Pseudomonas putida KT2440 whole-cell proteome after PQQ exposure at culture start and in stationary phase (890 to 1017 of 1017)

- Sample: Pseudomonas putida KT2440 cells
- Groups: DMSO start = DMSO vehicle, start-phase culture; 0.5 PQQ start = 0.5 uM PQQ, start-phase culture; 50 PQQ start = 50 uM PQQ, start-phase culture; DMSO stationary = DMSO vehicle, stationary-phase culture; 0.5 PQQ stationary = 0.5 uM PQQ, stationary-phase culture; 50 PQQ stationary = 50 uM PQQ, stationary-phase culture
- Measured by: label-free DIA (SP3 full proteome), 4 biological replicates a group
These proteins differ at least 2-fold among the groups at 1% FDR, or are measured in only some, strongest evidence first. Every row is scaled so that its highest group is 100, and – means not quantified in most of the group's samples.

| gene | accession | protein | DMSO start | 0.5 PQQ start | 50 PQQ start | DMSO stationary | 0.5 PQQ stationary | 50 PQQ stationary |
| --- | --- | --- | --- | --- | --- | --- | --- | --- |
| nuoN | Q88FG5 | NADH-quinone oxidoreductase subunit N | 47 | 100 | 25 | 24 | 54 | 55 |
| PP_1948 | Q88LI4 | Benzaldehyde dehydrogenase | 83 | 100 | 88 | 57 | 45 | 53 |
| fadD-II | Q88EB6 | Long-chain-fatty-acid/CoA ligase | 65 | 66 | 50 | 81 | 100 | 95 |
| bolA | Q88M18 | DNA-binding transcriptional dual regulator | 71 | 47 | 100 | 97 | 84 | 85 |
| phaK | Q88HT2 | Phenylacetic acid-specific porin | 62 | 55 | 49 | 91 | 100 | 99 |
| PP_3504 | Q88H61 | DUF1652 domain-containing protein | 100 | 94 | 49 | 50 | 49 | 57 |
| yhaV | Q88NE5 | Toxin endoribonuclease of toxin antitoxin system SohB(PrlF)-YhaV | 77 | 67 | 49 | 91 | 100 | 85 |
| PP_3388 | Q88HH0 | Toxin VasX N-terminal region domain-containing protein | 65 | 71 | 100 | 38 | – | 48 |
| PP_4504 | Q88EG1 | LTXXQ domain protein | 100 | 75 | 49 | 50 | 54 | 66 |
| phnX | Q88KT1 | Phosphonoacetaldehyde hydrolase | 69 | 66 | 100 | 58 | 50 | 55 |
| PP_5274 | Q88CA7 | DUF1127 domain-containing protein | 38 | 95 | 100 | – | – | – |
| PP_4754 | Q88DR9 | Transcriptional regulator, TetR family | 64 | 49 | 73 | 100 | 94 | 93 |
| PP_1790 | Q88LY6 | Acylneuraminate cytidylyltransferase | 51 | 42 | 100 | 66 | 53 | 53 |
| ureB | Q88J05 | Urease subunit beta | 79 | 72 | 37 | 86 | 100 | 88 |
| gcvH2 | Q88CI8 | Glycine cleavage system H protein 2 | 86 | 72 | 46 | 96 | 100 | 99 |
| PP_5232 | Q88CE9 | Transcriptional regulator SutA | 95 | 77 | 35 | 100 | 84 | 90 |
| dut | Q88C95 | Deoxyuridine 5'-triphosphate nucleotidohydrolase | 100 | 75 | 50 | 81 | 83 | 83 |
| PP_5158 | Q88CM2 | Uncharacterized protein | 93 | 100 | 73 | 38 | 56 | 41 |
| PP_2641 | Q88JK8 | Iron-sulfur cluster-binding protein | 82 | 78 | 100 | 50 | 50 | 52 |
| aroP-I | Q88PC3 | Aromatic amino acid transport protein | 71 | 100 | 55 | 41 | 54 | 47 |
| PP_5201 | Q88CI0 | UPF0149 protein PP_5201 | 51 | 58 | 100 | 48 | 56 | 45 |
| PP_3088 | Q88IB1 | ImpA N-terminal domain-containing protein | 63 | 73 | 100 | 51 | 48 | 49 |
| PP_0224 | Q88RA9 | Monooxygenase, DszC family | 44 | 56 | 100 | 37 | – | – |
| PP_1938 | Q88LJ3 | Uncharacterized protein | 89 | 35 | 100 | 58 | 58 | 48 |
| PP_3542 | Q88H23 | DUF3203 domain-containing protein | 76 | 100 | 59 | 49 | 78 | 89 |
| ubiA | Q88C65 | 4-hydroxybenzoate octaprenyltransferase | 66 | 100 | 47 | 39 | 51 | 51 |
| PP_3216 | Q88HY7 | Cysteine dioxygenase | 100 | 79 | 92 | 52 | 60 | 48 |
| algF | Q88ND4 | Alginate biosynthesis protein AlgF | 100 | 70 | 53 | 46 | 36 | 43 |
| PP_0097 | Q88RN2 | DNA-binding protein | 100 | 69 | 36 | 70 | 73 | 72 |
| PP_3806 | Q88GB8 | Hydrolase, isochorismatase family | 86 | 44 | 77 | 100 | 96 | 84 |
| PP_3137 | Q88I64 | Glycosyl transferase, group 2 family protein | 51 | 35 | 32 | 61 | 86 | 100 |
| hisE | Q88D14 | Phosphoribosyl-ATP pyrophosphatase | 62 | 62 | 38 | 86 | 100 | 71 |
| PP_3824 | Q88GA1 | Lipoprotein | 79 | 100 | 64 | 47 | 53 | 55 |
| PP_1307 | Q88NA5 | AsnC family transcriptional regulator | 58 | – | 44 | 98 | 100 | 86 |
| lgt | Q88CN8 | Phosphatidylglycerol--prolipoprotein diacylglyceryl transferase | 78 | 100 | 64 | 50 | 42 | 58 |
| PP_1538 | Q88MN3 | Phage-related protein | 89 | 100 | 83 | 47 | 53 | 54 |
| PP_2686 | Q88JG3 | Transglutaminase-like superfamily domain protein | 100 | 48 | 35 | 85 | 75 | 66 |
| PP_3994 | Q88FT8 | tRNA 5-methylaminomethyl-2-thiouridine synthase (TusC-like) | 53 | 76 | 29 | 100 | 55 | 64 |
| dedA | Q88QF4 | Conserved inner membrane protein | 98 | 100 | 93 | 56 | 49 | 51 |
| oruR | Q88C44 | Transcriptional regulator, ornithine utilization | 100 | 47 | 38 | 79 | 85 | 80 |
| sstT | Q88K49 | Serine/threonine transporter SstT | 65 | 100 | 33 | 28 | 45 | 43 |
| gcvH1 | Q88P64 | Glycine cleavage system H protein 1 | 100 | 72 | 47 | 75 | 72 | 81 |
| PP_2181 | Q88KV8 | Transcriptional regulator, Cro/CI family | 99 | 100 | 50 | 72 | 73 | 77 |
| PP_5635 | A0A140FWI8 | Uncharacterized protein | 73 | 38 | 100 | 86 | 90 | 73 |
| PP_1567 | Q88MK4 | Capsid protein | 83 | 100 | 94 | 32 | 57 | 53 |
| PP_0801 | Q88PP7 | Secreted protein | 81 | 89 | – | 100 | 40 | 35 |
| plsC | Q88LT3 | 1-acyl-sn-glycerol-3-phosphate acyltransferase | 70 | 100 | 79 | 43 | 54 | 49 |
| PP_1518 | Q88MQ2 | DUF4197 domain-containing protein | 70 | 63 | 39 | 86 | 100 | 75 |
| PP_1937 | Q88LJ4 | Helicase | 47 | 47 | – | 90 | 100 | 94 |
| PP_0300 | Q88R34 | Metallopeptidase | 81 | 92 | 100 | 37 | 44 | – |
| fliT | Q88ES9 | Flagellar protein | 45 | 36 | 56 | 64 | 100 | 67 |
| coaX | Q88QQ0 | Type III pantothenate kinase | 67 | 32 | 100 | 80 | 85 | 62 |
| PP_3637 | Q88GT1 | Sulfonate ABC transporter, ATP-binding protein | 59 | 58 | 100 | 55 | 51 | 50 |
| ctaD | Q88RM5 | Cytochrome c oxidase subunit 1 | – | – | 37 | 84 | 87 | 100 |
| erpA | Q88QQ5 | Iron-sulfur cluster insertion protein ErpA | 76 | 50 | 100 | 82 | 78 | 69 |
| iscA | Q88PK6 | Iron-binding protein IscA | 94 | 60 | 100 | 47 | 51 | 40 |
| PP_2105 | Q88L30 | DUF883 domain-containing protein | 43 | 54 | 84 | 78 | 100 | 78 |
| PP_4133 | Q88FG3 | Transcriptional regulator-related protein | 46 | 61 | 96 | 91 | 100 | 83 |
| ureA | Q88J06 | Urease subunit gamma | 59 | 62 | 35 | 79 | 100 | 68 |
| PP_4751 | Q88DS2 | Amino acid ABC transporter, ATP-binding protein | 79 | 88 | 100 | 47 | 42 | 41 |
| PP_1363 | Q88N53 | Tetratricopeptide repeat protein | 63 | 100 | 38 | 50 | 53 | 52 |
| PP_4973 | Q88D54 | EamA domain-containing protein | 49 | 53 | 100 | 44 | 44 | 43 |
| PP_3795 | Q88GC9 | Uncharacterized protein | 65 | 56 | 39 | 98 | 100 | 92 |
| PP_4962 | Q88D65 | Lipoprotein | 46 | 45 | 92 | 100 | 90 | 74 |
| PP_3212 | Q88HZ0 | Rieske 2Fe-2S family protein | 100 | 50 | 42 | 46 | 51 | 53 |
| aroQ2 | Q88K84 | 3-dehydroquinate dehydratase 2 | 69 | 43 | 92 | 100 | 82 | 74 |
| gbdR | Q88R36 | AraC-family transcriptional regulator | 88 | 47 | 60 | 93 | 97 | 100 |
| PP_4476 | Q88EI6 | Topoisomerase II | 83 | 100 | 37 | 60 | 52 | 51 |
| PP_5391 | Q88BZ2 | Uncharacterized protein | 51 | 41 | 42 | 100 | 85 | 76 |
| PP_0153 | Q88RH6 | DUF1127 domain-containing protein | 100 | 46 | 49 | 44 | 60 | 77 |
| PP_1820 | Q88LV7 | Benzoate transport protein | 59 | 100 | 82 | 47 | 50 | 50 |
| fnrC | Q88HR6 | Transcriptional regulator with 4Fe-4S cluster Crp/Fnr family | 100 | 92 | 41 | – | – | – |
| PP_1183 | Q88NM4 | Enterobactin synthase component D | 70 | 100 | 49 | 50 | 50 | 66 |
| PP_3704 | Q88GL7 | Uncharacterized protein | 63 | 49 | 41 | 100 | 89 | 79 |
| PP_4229 | Q88F69 | DUF1851 domain-containing protein | 100 | 96 | 53 | 47 | 42 | 55 |
| PP_1105 | Q88NU9 | DNA ligase (ATP) | 87 | 99 | 77 | 48 | 99 | 100 |
| dgcB | Q88R23 | Dimethylglycine dehydrogenase subunit | 100 | 49 | 65 | 87 | 95 | 96 |
| pedH | Q88JH0 | Quinoprotein alcohol dehydrogenase PedH | 47 | 46 | 54 | 100 | 60 | 53 |
| tusE | Q88FT6 | Sulfurtransferase | 78 | 49 | 100 | 99 | 100 | 84 |
| nuoH | Q88FH1 | NADH-quinone oxidoreductase subunit H | 60 | 100 | 48 | 45 | 49 | 64 |
| cpoB | P0A130 | Cell division coordinator CpoB | 77 | 87 | 49 | 98 | 100 | 97 |
| PP_0281 | Q88R53 | Amino acid ABC transporter, permease protein | 71 | 100 | 50 | 52 | 55 | 51 |
| rpmF | Q88LL9 | Large ribosomal subunit protein bL32 | 89 | 100 | 37 | 54 | 72 | 73 |
| PP_2170 | Q88KW9 | chorismate mutase | 36 | 43 | 100 | – | – | – |
| lcdH | Q88R32 | L-carnitine dehydrogenase | 75 | 91 | 100 | 57 | 50 | 59 |
| PP_4319 | Q88EY2 | Lipoprotein | 70 | 100 | 45 | 63 | 76 | 77 |
| PP_2823 | Q88J26 | Methyl-accepting chemotaxis transducer | 64 | 100 | 39 | 55 | 49 | 55 |
| ecd | Q88K03 | Flavoprotein | – | 45 | 100 | – | – | – |
| PP_1269 | Q88NE3 | Universal stress protein family | 88 | 100 | 45 | 85 | 77 | 70 |
| PP_2765 | Q88J84 | Sulfonate monooxygenase MsuD | 75 | 48 | 59 | 97 | 100 | 91 |
| murJ | Q88Q94 | Probable lipid II flippase MurJ | 64 | 100 | 79 | 45 | 64 | 59 |
| PP_2059 | Q88L76 | UPF0337 protein PP_2059 | 51 | 71 | 47 | 42 | 100 | 95 |
| recX | Q88ME3 | Regulatory protein RecX | 57 | 71 | 100 | 52 | 48 | 62 |
| PP_1756 | Q88M19 | DUF2059 domain-containing protein | 71 | 97 | 44 | 91 | 100 | 99 |
| PP_5604 | A0A140FWF5 | Subtilisin-like serine protease | 48 | 41 | – | 80 | 89 | 100 |
| PP_3131 | Q88I70 | Ligase | 49 | 82 | 100 | 60 | 79 | 77 |
| mraZ | Q88N85 | Transcriptional regulator MraZ | 67 | 73 | 46 | 82 | 89 | 100 |
| PP_2047 | Q88L88 | 3-hydroxyacyl-CoA dehydrogenase family protein | 44 | 57 | – | 88 | 100 | 89 |
| surE | Q88MF1 | 5'-nucleotidase SurE | 55 | 49 | 100 | 60 | 46 | 46 |
| mqsA | Q88F94 | Antitoxin of the type II toxin-antitoxin MqsRA system and DNA-binding transcriptional repressor | 64 | 49 | 100 | 75 | 80 | 69 |
| mrpG | Q88KR5 | Multicomponent potassium-proton antiporter, subunit G | 53 | 72 | 100 | 62 | 60 | 48 |
| nicB | Q88FX8 | Nicotinate dehydrogenase subunit B | 100 | 87 | 49 | 82 | 87 | 88 |
| braD | Q88DF9 | High-affinity branched-chain amino acid transport system permease protein BraD | 95 | 100 | 48 | 70 | 69 | 76 |
| ybdR | Q88FV8 | Oxidoreductase, Zn-dependent and NAD(P)-binding | 55 | 83 | 100 | 56 | 57 | 50 |
| lldP | Q88DT4 | L-lactate permease | 51 | 100 | 41 | 43 | 56 | 70 |
| PP_5330 | Q88C53 | Major facilitator family transporter | 72 | 100 | 53 | 40 | 41 | 49 |
| PP_2232 | Q88KQ8 | XRE family transcriptional regulator | 67 | 100 | 50 | 79 | 89 | 70 |
| PP_3759 | Q88GG5 | Methylesterase, CheB-like | 73 | 47 | 97 | 100 | 76 | 87 |
| rpmH | P0A161 | Large ribosomal subunit protein bL34 | 60 | 100 | 66 | 49 | 55 | 54 |
| paoB | Q88HP4 | Promiscuous aromatic aldehyde dehydrogenase, FAD-binding subunit | 67 | 100 | – | – | 49 | 55 |
| PP_3639 | Q88GS9 | Alkylhydroperoxidase AhpD domain protein | 49 | 83 | 50 | 62 | 100 | 57 |
| PP_2807 | Q88J42 | Phytanoyl-CoA dioxygenase | 79 | 100 | – | 51 | 53 | 49 |
| PP_0629 | Q88Q67 | Cobalt transport protein CbiM | 75 | 67 | 47 | 83 | 100 | 93 |
| PP_1394 | Q88N22 | Acetolactate synthase, large subunit | 79 | 100 | 92 | 59 | 48 | 52 |
| PP_0894 | Q88PF6 | SnoaL-like domain-containing protein | 100 | 98 | 62 | 54 | 60 | 47 |
| PP_3393 | Q88HG5 | CAIB/BAIF family protein | 57 | 41 | 100 | 67 | 56 | 61 |
| PP_1835 | Q88LU2 | Uncharacterized protein | 59 | 100 | 68 | 42 | 58 | 60 |
| PP_4525 | Q88EE0 | Transcriptional regulator, LysR family | 66 | 47 | 100 | 60 | 56 | 52 |
| PP_5463 | A0A140FW12 | Uncharacterized protein | 46 | 97 | 100 | – | – | – |
| acoR | Q88QD7 | Acetoin catabolism regulatory protein | 100 | – | – | 44 | 57 | 52 |
| PP_5359 | Q88C24 | CobW/P47K family protein | 80 | 43 | 100 | 93 | 81 | 85 |
| PP_1503 | Q88MR6 | DUF4398 domain-containing protein | 50 | 61 | 84 | 49 | 100 | 89 |
| PP_1487 | Q88MT1 | Tellurite resistance TerB family protein | 100 | 79 | 48 | 87 | 74 | 89 |
| PP_4856 | Q88DG9 | Bacterioferritin | 64 | 66 | 47 | 58 | 86 | 100 |
| dctP | Q88NN8 | TRAP dicarboxylate transporter, DctP subunit | 47 | 100 | 83 | 73 | 80 | 66 |
| nasA | Q88L43 | Nitrate/nitrite transporter | – | 100 | 48 | – | – | – |
| hpf | P0A147 | Ribosome hibernation promoting factor | 74 | 53 | 49 | 100 | 73 | 96 |
| PP_2838 | Q88J11 | Fanconi-associated nuclease | 66 | 75 | 100 | 50 | 62 | 66 |